**Pseudomonas aeruginosa PA14 whole-cell proteome through nitrogen starvation, carbon starvation and regrowth [1-249 of 2494]**

Pseudomonas aeruginosa UCBPP-PA14 was grown to stationary phase in rich broth, then moved to MOPS minimal medium with succinate but no nitrogen source for 48 hours. The cells were then switched to medium with ammonium but no carbon source, and sampled immediately after the switch and again after 24 hours. Finally they were shifted to medium containing both succinate and ammonium and sampled 7 hours later, during exponential growth. Nitrogen starvation limits the building blocks for biosynthesis but does not directly limit energy, whereas carbon starvation limits both energy and building blocks.

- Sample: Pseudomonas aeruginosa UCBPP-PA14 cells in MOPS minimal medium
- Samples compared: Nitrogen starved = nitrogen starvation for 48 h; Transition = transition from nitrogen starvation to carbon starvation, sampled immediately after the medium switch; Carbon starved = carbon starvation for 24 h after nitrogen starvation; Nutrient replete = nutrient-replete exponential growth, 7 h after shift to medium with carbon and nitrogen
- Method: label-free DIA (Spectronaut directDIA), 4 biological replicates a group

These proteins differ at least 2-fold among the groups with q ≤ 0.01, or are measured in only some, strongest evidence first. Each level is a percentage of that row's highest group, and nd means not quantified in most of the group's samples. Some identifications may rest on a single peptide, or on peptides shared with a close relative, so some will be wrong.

| gene | description | Nitrogen starved | Transition | Carbon starved | Nutrient replete |
| --- | --- | --- | --- | --- | --- |
| PA14_04710 | Lipoprotein | nd | nd | <1 | 100 |
| PA14_12260 | Uncharacterized protein | 62 | 69 | 100 | <1 |
| PA14_36520 | Hemerythrin domain-containing protein | 100 | 62 | 88 | <1 |
| PA14_16680 | Pilin assembly protein | 42 | 50 | 100 | <1 |
| phaI | Putative poly(Hydroxyalcanoate) granule associated protein | 100 | 71 | 41 | <1 |
| rmf | Ribosome modulation factor | 72 | 83 | 100 | <1 |
| PA14_36670 | DUF72 domain-containing protein | 100 | 86 | 85 | <1 |
| PA14_42140 | Putative transglutaminase-like domain protein | 100 | 41 | 31 | 1 |
| PA14_27930 | PilZ domain-containing protein | 51 | 55 | 100 | 2 |
| PA14_11730 | Possible protein kinase | 100 | 67 | 42 | <1 |
| PA14_50810 | Probable outer membrane protein | 2 | 15 | <1 | 100 |
| PA14_50860 | Collagen-like protein | 3 | 3 | <1 | 100 |
| nasT | Response regulator NasT | 100 | 61 | 54 | 2 |
| PA14_07240 | Lipoprotein | 40 | 52 | <1 | 100 |
| PA14_36200 | Putative binding protein component of ABC transporter | 6 | 8 | 1 | 100 |
| PA14_36830 | Uncharacterized protein | 74 | 63 | 100 | <1 |
| nemO | Heme oxygenase | <1 | <1 | <1 | 100 |
| PA14_33510 | Putative MbtH-like protein | nd | <1 | nd | 100 |
| dsbC | Thiol:disulfide interchange protein | 1 | 7 | <1 | 100 |
| PA14_56660 | Probable xenobiotic reductase B | 7 | 4 | <1 | 100 |
| PA14_16830 | DUF4197 domain-containing protein | 10 | 12 | 3 | 100 |
| pvdA | L-ornithine N5-oxygenase | <1 | <1 | <1 | 100 |
| PA14_07200 | Uncharacterized protein | 63 | 90 | 100 | <1 |
| trhO | tRNA uridine(34) hydroxylase | 6 | 5 | <1 | 100 |
| nrdB | Ribonucleoside-diphosphate reductase subunit beta | 2 | 2 | 1 | 100 |
| PA14_27120 | Uncharacterized protein | 1 | 100 | 20 | 59 |
| PA14_23430 | Putative heparinase | 4 | 4 | <1 | 100 |
| PA14_40300 | Phosphotransferase system, HPr-related protein | 100 | 86 | 89 | <1 |
| PA14_36910 | NHEJ DNA polymerase | 100 | 89 | 87 | 3 |
| gdhA | Glutamate dehydrogenase | <1 | <1 | <1 | 100 |
| mltA | Membrane-bound lytic murein transglycosylase A | 4 | 9 | <1 | 100 |
| estX | Putative esterase | 3 | 2 | <1 | 100 |
| PA14_35790 | Putative homospermidine synthase | 20 | 18 | 1 | 100 |
| spcU | SpcU | 3 | 4 | <1 | 100 |
| pvdL | PvdL | 3 | 2 | 1 | 100 |
| PA14_08030 | Putative phage baseplate assembly protein | 3 | 2 | 1 | 100 |
| PA14_01490 | Putative hemolysin | 91 | 90 | 100 | 4 |
| mdcC | Malonate decarboxylase acyl carrier protein | 16 | 33 | 100 | 2 |
| PA14_67860 | Putative ABC-type amino acid transporter | 4 | 4 | 2 | 100 |
| ldh | Leucine dehydrogenase | 54 | 54 | 100 | 5 |
| PA14_12680 | Possible short-chain dehydrogenase | 100 | 99 | 88 | 3 |
| exoU | ExoU | <1 | 2 | 1 | 100 |
| PA14_36660 | Putative Zn-dependent alcohol dehydrogenase | 100 | 79 | 83 | 3 |
| thiC | Phosphomethylpyrimidine synthase | 1 | 7 | 3 | 100 |
| coxA | Cytochrome c oxidase subunit 1 | 64 | 89 | 100 | 2 |
| PA14_50880 | Probable outer membrane protein | 80 | 84 | 100 | 5 |
| PA14_62250 | TfoX_C domain-containing protein | 90 | 93 | 100 | 2 |
| tex | Putative transcriptional accessory protein | 1 | 5 | 1 | 100 |
| PA14_64270 | Putative branched-chain amino acid ABC transporter, periplasmic component | 100 | 99 | 95 | 6 |
| PA14_18860 | Methyltranfer_dom domain-containing protein | 1 | 24 | 47 | 100 |
| PA14_14300 | Putative zinc-binding oxidoreductase | 100 | 89 | 55 | 2 |
| pa1L | PA-I galactophilic lectin | 100 | 78 | 87 | 3 |
| adhA | Alcohol dehydrogenase, zinc-containing | 97 | 89 | 100 | 7 |
| PA14_56870 | DUF1513 domain-containing protein | 6 | 8 | 5 | 100 |
| PA14_69300 | Putative iron permease protein | <1 | 3 | 1 | 100 |
| PA14_47090 | Serine protease | 88 | 90 | 100 | 7 |
| PA14_49330 | DLH domain-containing protein | 72 | 99 | 100 | 5 |
| PA14_21220 | Usp domain-containing protein | 90 | 88 | 100 | 6 |
| PA14_42130 | Putative proteasome-type protease | 100 | 89 | 94 | 7 |
| catD | Putative hydrolase | 100 | 77 | 73 | 4 |
| PA14_18820 | HOASN domain-containing protein | 3 | 34 | 76 | 100 |
| pirS | Histidine kinase | 1 | 1 | <1 | 100 |
| exoT | Exoenzyme T | 4 | 3 | 4 | 100 |
| pvdQ | Penicillin acylase-related protein | 2 | 2 | 2 | 100 |
| pvdH | L-2,4-diaminobutyrate:2-ketoglutarate 4-aminotransferase, PvdH | <1 | <1 | <1 | 100 |
| PA14_05890 | Putative stomatin-like transmembrane protein | 44 | 50 | 100 | 5 |
| PA14_40430 | Putative O-Methyltransferase | 67 | 71 | 100 | 5 |
| PA14_42160 | Circularly permuted ATP-grasp type 2 domain-containing protein | 100 | 70 | 50 | 3 |
| PA14_42150 | Alpha-E domain-containing protein | 100 | 84 | 77 | 1 |
| PA14_25140 | Uncharacterized protein | 2 | 8 | 3 | 100 |
| oprG | Outer membrane protein OprG | 100 | 79 | 87 | 5 |
| flhF | Flagella-associated GTP-binding protein | 9 | 1 | nd | 100 |
| PA14_31660 | Putative acetyltransferase | 92 | 95 | 100 | 8 |
| osmE | Osmotically inducible lipoprotein OsmE | 100 | 88 | 100 | 7 |
| treA | Periplasmic trehalase | 100 | 84 | 93 | 6 |
| PA14_19920 | Dihydrolipoamide acetyltransferase component of pyruvate dehydrogenase complex | 24 | 33 | 100 | 5 |
| yliI | Putative dehydrogenase | 100 | 96 | 79 | 5 |
| idh | Isocitrate dehydrogenase | 10 | 11 | 7 | 100 |
| hisC2 | Histidinol-phosphate aminotransferase | <1 | <1 | <1 | 100 |
| PA14_36530 | DUF2383 domain-containing protein | 98 | 86 | 100 | 4 |
| pdhB | Putative pyruvate dehydrogenase E1 component, beta subunit | 60 | 54 | 100 | 5 |
| PA14_07050 | Putative depolymerase | 72 | 82 | 100 | 5 |
| PA14_30840 | Histidine kinase | 93 | 88 | 100 | 6 |
| arnA | Bifunctional polymyxin resistance protein ArnA | nd | <1 | nd | 100 |
| PA14_07250 | Putative isomerase | 63 | 70 | 100 | 6 |
| PA14_36620 | DUF2934 domain-containing protein | 100 | 93 | 89 | 3 |
| chiC | Chitinase | 100 | 79 | 85 | 4 |
| PA14_64280 | Putative branched-chain amino acid ABC transporter, permease protein | 100 | 84 | 71 | 4 |
| popD | Translocator outer membrane protein PopD | <1 | 2 | <1 | 100 |
| PA14_09610 | Lactamase_B domain-containing protein | 6 | 38 | 15 | 100 |
| kgtP | Putative MFS dicarboxylate transporter | 4 | 4 | 3 | 100 |
| PA14_10680 | Putative periplasmic protein | nd | <1 | nd | 100 |
| PA14_61990 | Chromosome partitioning protein ParA | 8 | 9 | 5 | 100 |
| cobH | Precorrin isomerase CobH | 3 | 3 | 1 | 100 |
| opdB | Putative porin | 96 | 90 | 100 | 1 |
| PA14_70780 | Putative peptidase | 1 | 4 | nd | 100 |
| glgP | Alpha-1,4 glucan phosphorylase | 100 | 82 | 94 | 7 |
| napA | Periplasmic nitrate reductase | 93 | 90 | 100 | 7 |
| PA14_48400 | Uncharacterized protein | 1 | 1 | 2 | 100 |
| PA14_29230 | Putative hydrolase | 88 | 88 | 100 | 9 |
| dnaE | DNA polymerase III subunit alpha | 4 | 6 | 2 | 100 |
| PA14_03320 | Phosphoribosyl transferase-like protein | nd | <1 | nd | 100 |
| PA14_70740 | Putative exported protein | 64 | 85 | 100 | 5 |
| PA14_62240 | Pentapeptide repeat-containing protein | 69 | 70 | 100 | 4 |
| PA14_39560 | Putative chemotaxis transducer | 77 | 83 | 100 | 6 |
| PA14_08500 | Putative integral membrane protein | <1 | 3 | nd | 100 |
| acsL | Putative acetyl-coa synthetase | 6 | 100 | 86 | 3 |
| PA14_40180 | Putative oxidoreductase subunit | 80 | 89 | 100 | 6 |
| ligT | RNA 2',3'-cyclic phosphodiesterase | 82 | 81 | 100 | 3 |
| PA14_06310 | Glycine cleavage system transcriptional repressor | 79 | 75 | 100 | 7 |
| PA14_01800 | Putative basic membrane protein (Bmp) | 82 | 90 | 100 | 4 |
| PA14_28250 | Putative secreted acid phosphatase | nd | <1 | nd | 100 |
| PA14_36820 | Stress-induced protein | 100 | 39 | 29 | <1 |
| PA14_33120 | Uncharacterized protein | <1 | 3 | nd | 100 |
| PA14_41420 | PHB domain-containing protein | 5 | 4 | 4 | 100 |
| PA14_71160 | Putative glycine betaine/L-proline ABC transporter, periplasmic substrate-binding protein | 33 | 45 | 100 | 2 |
| PA14_27490 | Uncharacterized protein | 3 | 3 | 2 | 100 |
| PA14_36870 | Putative short-chain dehydrogenase | 100 | 66 | 41 | 1 |
| PA14_64920 | Putative methyl-accepting chemotaxis protein | 100 | 89 | 98 | 8 |
| PA14_39360 | Putative sigma-54 dependent transcriptional regulator | 3 | 100 | 92 | 2 |
| PA14_26485 | Probable oxidoreductase | <1 | 3 | nd | 100 |
| PA14_26780 | DUF2897 family protein | 100 | 98 | 90 | 3 |
| PA14_64900 | Putative binding protein component of ABC transporter | 81 | 88 | 100 | 7 |
| pchR | Transcriptional regulator PchR | 2 | <1 | nd | 100 |
| PA14_08060 | Putative tail fiber assembly protein | 1 | 3 | 2 | 100 |
| PA14_64520 | Putative bacterioferritin | 100 | 85 | 98 | 5 |
| phaC2 | Poly(3-hydroxyalkanoic acid) synthase 2 | 100 | 83 | 51 | 4 |
| PA14_19710 | Putative hydrolase, alpha/beta fold family | 94 | 78 | 100 | 2 |
| clpA | Putative ClpA/B protease ATP binding subunit | 100 | 94 | 98 | 8 |
| PA14_08540 | Putative metallopeptidase | <1 | 5 | 2 | 100 |
| PA14_56590 | Putative universal stress protein | 100 | 75 | 85 | 6 |
| PA14_02220 | Putative chemotaxis transducer | 100 | 82 | 56 | 5 |
| PA14_59150 | Single-stranded DNA-binding protein | 8 | 6 | 3 | 100 |
| PA14_18640 | Putative oxidoreductase, molybdopterin-binding | 75 | 100 | 79 | 3 |
| PA14_46750 | Exo-alpha-sialidase | 70 | 77 | 100 | 5 |
| PA14_40110 | Secreted protein | 97 | 100 | 89 | 2 |
| PA14_40030 | Putative enzyme | 1 | 6 | <1 | 100 |
| PA14_08100 | Phage tail assembly protein | 4 | 3 | 4 | 100 |
| PA14_46830 | YCII domain-containing protein | 41 | 50 | 100 | 6 |
| PA14_56220 | Putative universal stress protein | 88 | 81 | 100 | 8 |
| PA14_56730 | Sacchrp_dh_NADP domain-containing protein | 88 | 88 | 100 | 8 |
| PA14_09930 | Exodeoxyribonuclease III | 93 | 84 | 100 | 6 |
| pdhA | Pyruvate dehydrogenase E1 component subunit alpha | 62 | 52 | 100 | 5 |
| PA14_50020 | Peptidase C39 domain-containing protein | 100 | 70 | 63 | 2 |
| PA14_22330 | Putative glycine betaine-binding protein | 84 | 89 | 100 | 6 |
| PA14_36550 | Biotin carboxylase | 100 | 97 | 100 | 7 |
| PA14_11580 | Putative racemase | 69 | 77 | 100 | 6 |
| PA14_71900 | YjiS-like domain-containing protein | 83 | 57 | 100 | 5 |
| tig | Trigger factor | 11 | 14 | 12 | 100 |
| glgX | Putative glycosyl hydrolase | 100 | 68 | 73 | 9 |
| PA14_33610 | Probable non-ribosomal peptide synthetase | 4 | 3 | 2 | 100 |
| PA14_43290 | Putative lipoprotein | 82 | 86 | 100 | 7 |
| PA14_36980 | Putative outer membrane protein | 99 | 98 | 100 | 6 |
| PA14_44311 | NAD_binding_4 domain-containing protein | 4 | 2 | nd | 100 |
| cysI | Sulfite reductase | 7 | 15 | 12 | 100 |
| pscC | Type 3 secretion system secretin | 1 | 2 | 1 | 100 |
| PA14_13220 | Protein-tyrosine-phosphatase | 100 | 98 | 98 | 7 |
| PA14_29830 | Putative methyltransferase | 5 | 6 | 4 | 100 |
| PA14_43130 | Putative aminotransferase | 8 | 9 | 5 | 100 |
| PA14_05480 | Putative monoamine oxidase | 18 | 27 | 7 | 100 |
| pvdO | PvdO | 2 | 2 | 2 | 100 |
| PA14_58330 | DUF541 domain-containing protein | 93 | 91 | 100 | 10 |
| PA14_41980 | Lipoprotein | 95 | 90 | 100 | 8 |
| bkdA2 | 2-oxoisovalerate dehydrogenase, beta subunit | 100 | 84 | 76 | 4 |
| sndH | L-sorbosone dehydrogenase | 100 | 85 | 78 | 7 |
| gabP | Gamma-aminobutyrate permease | 2 | 8 | 1 | 100 |
| PA14_28960 | 3-dmu-9_3-mt domain-containing protein | 69 | 84 | 100 | 9 |
| bkdA1 | 2-oxoisovalerate dehydrogenase subunit alpha | 100 | 73 | 68 | 4 |
| PA14_32280 | Immunity protein Imm33 domain-containing protein | 88 | 81 | 100 | 6 |
| orfJ | Putative glycosyl transferase | 4 | 7 | <1 | 100 |
| PA14_49480 | ABC transporter domain-containing protein | 13 | 11 | 2 | 100 |
| PA14_36730 | Maltokinase | 100 | 86 | 90 | 7 |
| PA14_36880 | Putative ompetence-damaged protein | 94 | 76 | 100 | 2 |
| PA14_21960 | Putative ABC transporter, periplasmic substrate-binding protein | 73 | 89 | 100 | 7 |
| PA14_38370 | DUF3203 family protein | 100 | 97 | 98 | 5 |
| PA14_52910 | MaoC_dehydrat_N domain-containing protein | 1 | 8 | 100 | 3 |
| PA14_65090 | GGDEF domain-containing protein | 55 | 35 | 3 | 100 |
| PA14_16370 | Putative membrane protein | 88 | 85 | 100 | 10 |
| PA14_38340 | Putative ring-cleaving dioxygenase | 73 | 70 | 100 | 7 |
| PA14_28150 | Peptidase_C39_2 domain-containing protein | 80 | 87 | 100 | 6 |
| PA14_68800 | Putative phosphate transport regulator | 89 | 76 | 100 | 8 |
| PA14_54620 | Probable aldehyde dehydrogenase | 94 | 67 | 100 | 10 |
| bkdB | Dihydrolipoamide acetyltransferase component of pyruvate dehydrogenase complex | 100 | 75 | 73 | 5 |
| PA14_52130 | Chain-length determining protein | 7 | 7 | 2 | 100 |
| PA14_25590 | Putative hydrolase | 4 | 8 | 4 | 100 |
| PA14_28950 | CENP-V/GFA domain-containing protein | 89 | 94 | 100 | 7 |
| PA14_46540 | PLD phosphodiesterase domain-containing protein | 96 | 92 | 100 | 10 |
| PA14_53860 | VOC domain-containing protein | 45 | 100 | 90 | 4 |
| PA14_30830 | Putative two-component response regulator | 100 | 87 | 89 | 10 |
| capB | Cold acclimation protein B | 9 | 47 | 14 | 100 |
| popB | Translocator protein PopB | 1 | 1 | 4 | 100 |
| gcvP1 | Glycine dehydrogenase (decarboxylating) | 100 | 80 | 94 | 12 |
| PA14_13090 | Probable 3-ketoacyl-CoA thiolase | 9 | 22 | 21 | 100 |
| malQ | 4-alpha-glucanotransferase | 100 | 88 | 90 | 5 |
| prmC | Release factor glutamine methyltransferase | 14 | 9 | 5 | 100 |
| PA14_49910 | Magnesium transporter | 14 | 11 | 100 | 8 |
| PA14_01780 | Putative nucleoside 2-deoxyribosyltransferase | 94 | 100 | 95 | 7 |
| pscL | Type III export protein PscL | nd | 1 | nd | 100 |
| gpo | Glutathione peroxidase | 15 | 9 | 5 | 100 |
| gpFII | Putative phage tail tube protein | 5 | 3 | 1 | 100 |
| fleR | Two-component response regulator | 10 | 2 | 1 | 100 |
| arcA | Arginine deiminase | 100 | 84 | 90 | 10 |
| dnaQ | DNA polymerase III subunit epsilon | 3 | 7 | <1 | 100 |
| PA14_36450 | NAD-dependent epimerase | 100 | 78 | 95 | 7 |
| PA14_47120 | Carboxypeptidase regulatory-like domain-containing protein | 98 | 89 | 100 | 10 |
| PA14_39410 | Putative acetyltransferase | 85 | 83 | 100 | 9 |
| PA14_46720 | 3-dmu-9_3-mt domain-containing protein | 78 | 79 | 100 | 11 |
| PA14_64310 | Putative ABC transport ATP-binding subunit | 100 | 83 | 74 | 6 |
| PA14_72760 | Putative beta-lactamase | 100 | 88 | 39 | 9 |
| PA14_59830 | DNA helicase | 21 | 12 | 2 | 100 |
| opmD | Outer membrane protein | 100 | 75 | 88 | 6 |
| pcr2 | Putative type III secretion protein | nd | <1 | 1 | 100 |
| PA14_42200 | RraB domain-containing protein | 47 | 78 | 100 | 5 |
| sdaA | L-serine dehydratase | 80 | 80 | 100 | 10 |
| PA14_00080 | Cytochrome c domain-containing protein | 96 | 81 | 100 | 9 |
| PA14_26060 | Uncharacterized protein | <1 | 13 | 100 | nd |
| PA14_47000 | Putative oxidoreductase, FMN-binding | <1 | nd | nd | 100 |
| gpFI | Putative prophage major tail sheath protein | 11 | 7 | 7 | 100 |
| PA14_19310 | Putative transmembrane protein | 87 | 89 | 100 | 8 |
| cobI | Precorrin-2 C(20)-methyltransferase | 7 | 6 | 2 | 100 |
| PA14_61410 | 3-dmu-9_3-mt domain-containing protein | 71 | 77 | 100 | 8 |
| arcC | Carbamate kinase | 100 | 84 | 93 | 7 |
| oprC | Outer membrane copper receptor OprC | 100 | 90 | 98 | 7 |
| tis1 | Immune protein Tis1 | 9 | 15 | 4 | 100 |
| PA14_47010 | Lipoprotein | 74 | 72 | 100 | 4 |
| glgB | 1,4-alpha-glucan branching enzyme GlgB | 100 | 85 | 97 | 10 |
| PA14_21910 | Putative ATP-binding component of ABC transporter | 100 | 98 | 95 | 10 |
| PA14_47750 | Putative nitroreductase | 4 | 7 | <1 | 100 |
| napc | Cytochrome c-type protein | 69 | 74 | 100 | 5 |
| PA14_64490 | Rho_N domain-containing protein | 74 | 80 | 100 | 6 |
| PA14_42860 | Bacteriohemerythrin | 100 | 75 | 47 | 3 |
| PA14_36480 | Uncharacterized protein | 80 | 100 | 87 | 2 |
| PA14_60970 | Cyclic diguanosine monophosphate-binding protein | 73 | 80 | 100 | 8 |
| coxB | Cytochrome c oxidase subunit 2 | 92 | 92 | 100 | 10 |
| ybdG | Putative mechanosensitive ion channel family protein | 8 | 7 | 4 | 100 |
| PA14_00590 | Putative lipoprotein | nd | 2 | nd | 100 |
| PA14_11750 | Probable acetyltransferase | 95 | 100 | 96 | 10 |
| pslN | Putative DNA topoisomerase | 90 | 89 | 100 | 3 |
| PA14_61980 | Chromosome partitioning protein | 9 | 11 | 6 | 100 |
| cpo | Chloroperoxidase | 96 | 86 | 100 | 7 |
| phaC1 | Poly(3-hydroxyalkanoic acid) synthase 1 | 100 | 92 | 93 | 13 |
| PA14_19020 | Uncharacterized protein | 12 | 6 | 2 | 100 |
| PA14_11740 | PBPb domain-containing protein | 100 | 80 | 67 | 10 |
| PA14_29000 | Putative protease | 97 | 80 | 100 | 8 |
| speD | S-adenosylmethionine decarboxylase proenzyme | 11 | 10 | 8 | 100 |
| thiG | Thiazole synthase | 8 | 15 | 19 | 100 |
| katE | Catalase | 100 | 58 | 62 | 10 |
| nrdA | Ribonucleoside-diphosphate reductase | 5 | 5 | 4 | 100 |
| PA14_65700 | DUF1249 domain-containing protein | 5 | 9 | 2 | 100 |

Ribosome modulation factor, which puts ribosomes into an inactive hibernating state, is high in all three starved states and nearly undetectable in growing cells, while the ribosomal protein uL1 and the ribonucleotide reductase subunit NrdB peak during growth. The granule protein PhaI and the nitrogen regulator NasT are highest under nitrogen starvation, which fits cells storing surplus carbon as polyhydroxyalkanoate when nitrogen runs out. The pyoverdine biosynthesis enzyme PvdA and the heme oxygenase NemO are nearly confined to growing cells, and the receptor IutA is about fourfold higher there than in starved cells, likely reflecting the high iron demand of rapid growth in minimal medium. Each protein's value is its share of the total proteome, not an absolute amount, so a large rise in some proteins lowers the shares of others.